## Proteome of human HepG2 cells lacking SIRT1 or SIRT3 compared with control cells

HepG2 is a human hepatoblastoma-derived liver cancer cell line. SIRT1, a mainly nuclear enzyme, and SIRT3, a mainly mitochondrial one, are NAD+-dependent sirtuins that remove acetyl and other acyl groups from lysines. Stable knockout lines were made by CRISPR-Cas9 and compared with cells carrying an empty vector, and whole-cell proteins were measured without enrichment.

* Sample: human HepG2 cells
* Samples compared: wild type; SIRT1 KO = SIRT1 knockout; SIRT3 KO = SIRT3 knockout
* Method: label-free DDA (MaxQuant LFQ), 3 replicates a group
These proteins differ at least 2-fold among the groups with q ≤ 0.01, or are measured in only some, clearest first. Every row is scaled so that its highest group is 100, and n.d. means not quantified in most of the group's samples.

gene_name	accession	description	wild type	SIRT1 KO	SIRT3 KO
SCIN	Q9Y6U3	Scinderin	3	100	n.d.
ALPP	P05187	Alkaline phosphatase, placental type	13	100	27
ISG15	P05161	Ubiquitin-like protein ISG15	15	100	32
ITGA2	P17301	Integrin alpha-2	100	12	52
ENO3	P13929	Beta-enolase	13	100	30
ITGA5	P08648	Integrin alpha-5	100	23	83
IFI16	Q16666	Gamma-interferon-inducible protein 16	100	13	36
NT5E	P21589	5'-nucleotidase	100	29	90
ITGB4	P16144	Integrin beta-4	73	28	100
AKR1C2	P52895	Aldo-keto reductase family 1 member C2	34	100	27
PAPSS2	O95340	Bifunctional 3'-phosphoadenosine 5'-phosphosulfate synthase 2	37	100	44
HPD	P32754	4-hydroxyphenylpyruvate dioxygenase	32	100	n.d.
ATAD2	Q6PL18	ATPase family AAA domain-containing protein 2	20	71	100
SULT1A4/SULT1A3	P0DMN0	Sulfotransferase 1A4	n.d.	100	33
NIP7	Q9Y221	60S ribosome subunit biogenesis protein NIP7 homolog	100	39	67
MAOB	P27338	Amine oxidase [flavin-containing] B	35	100	28
SOAT1	P35610	Sterol O-acyltransferase 1	53	100	44
MSLN	Q13421	Mesothelin	35	100	63
ALPI	P09923	Intestinal-type alkaline phosphatase	72	100	41
ABCC3	O15438	ATP-binding cassette sub-family C member 3	75	33	100
CTNNB1	P35222	Catenin beta-1	100	40	82
SELENBP1	Q13228	Methanethiol oxidase	46	100	43
SQSTM1	Q13501	Sequestosome-1	45	100	64
CTSB	P07858	Cathepsin B	100	42	90
VWA5A	O00534	von Willebrand factor A domain-containing protein 5A	35	100	39
SDCBP	O00560	Syntenin-1	49	100	48
MYO1G	B0I1T2	Unconventional myosin-Ig	42	67	100
PHGDH	O43175	D-3-phosphoglycerate dehydrogenase	76	45	100
ABCG2	Q9UNQ0	Broad substrate specificity ATP-binding cassette transporter ABCG2	37	100	56
PCLAF	Q15004	PCNA-associated factor	42	100	87
EPHA2	P29317	Ephrin type-A receptor 2	82	46	100
FBXO2	Q9UK22	F-box only protein 2	43	100	50
ITPR1	Q14643	Inositol 1,4,5-trisphosphate-gated calcium channel ITPR1	44	100	41
TPBG	Q13641	Trophoblast glycoprotein	100	48	75
S100A16	Q96FQ6	Protein S100-A16	100	43	81
FBXO4	Q9UKT5	F-box only protein 4	39	100	58
TLN2	Q9Y4G6	Talin-2	36	100	50
GPRC5A	Q8NFJ5	Retinoic acid-induced protein 3	93	45	100
TARBP1	Q13395	tRNA (guanosine(18)-2'-O)-methyltransferase TARBP1	37	100	46
CDKN1C	P49918	Cyclin-dependent kinase inhibitor 1C	44	100	50
TGM2	P21980	Protein-glutamine gamma-glutamyltransferase 2	96	49	100
EEF1A2	Q05639	Elongation factor 1-alpha 2	100	47	93
IREB2	P48200	Iron-responsive element-binding protein 2	65	100	45
CASP9	P55211	Caspase-9	44	100	43
PCSK9	Q8NBP7	Proprotein convertase subtilisin/kexin type 9	70	40	100
MAK16	Q9BXY0	Protein MAK16 homolog	100	46	80
SLC1A3	P43003	Excitatory amino acid transporter 1	100	50	86
SRXN1	Q9BYN0	Sulfiredoxin-1	54	100	49
MAP2K6	P52564	Dual specificity mitogen-activated protein kinase kinase 6	55	100	41
NPR1	P16066	Atrial natriuretic peptide receptor 1	44	100	45
CD70	P32970	CD70 antigen	60	100	42
USP48	Q86UV5	Ubiquitin carboxyl-terminal hydrolase 48	64	100	50

A small fraction of the proteome passed the test for differing among the three lines, and the differing proteins share no single pathway. They include surface and adhesion proteins such as the integrins ITGA2, ITGA5 and ITGB4 and the ecto-enzyme NT5E, as well as the interferon-linked ISG15 and IFI16. Each knockout is a separately derived stable line, so some of these differences may be clonal variation rather than effects of losing the sirtuin.